**Serum energy-metabolism metabolites in human sepsis-induced direct and indirect ARDS compared with healthy controls**

Serum was taken from adult ICU patients with sepsis-induced acute respiratory distress syndrome (ARDS) within 48 hours of admission. Patients were split into direct (pulmonary) ARDS, where the lung is the primary site of injury, and indirect (extrapulmonary) ARDS, which follows systemic inflammation from an infection elsewhere. Controls were age- and sex-matched people attending a health-screening centre without acute illness. Glycolytic, citric acid cycle and pentose phosphate intermediates were measured by targeted LC-MS/MS.

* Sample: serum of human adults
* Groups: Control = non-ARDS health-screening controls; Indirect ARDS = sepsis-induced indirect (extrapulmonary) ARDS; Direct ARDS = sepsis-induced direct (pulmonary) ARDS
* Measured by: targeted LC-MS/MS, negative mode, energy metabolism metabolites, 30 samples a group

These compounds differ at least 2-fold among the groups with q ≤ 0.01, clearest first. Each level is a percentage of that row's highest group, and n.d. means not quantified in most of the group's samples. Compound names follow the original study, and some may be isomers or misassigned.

| metabolite | Control | Indirect ARDS | Direct ARDS |
| --- | --- | --- | --- |
| Lactic acid | 39 | 100 | 64 |
| Glucose | 48 | 100 | 81 |
| Pyruvic acid | 46 | 100 | 58 |
| Malic acid | 41 | 100 | 57 |
| Fumaric acid | 39 | 100 | 55 |

Lactate, pyruvate, glucose, malate and fumarate all peak in indirect ARDS and are lowest in controls, which fits tissue hypoperfusion and stress hyperglycaemia in systemic sepsis. The controls are healthy outpatients rather than ventilated ICU patients, so differences from them reflect critical illness and sepsis as a whole, not ARDS alone.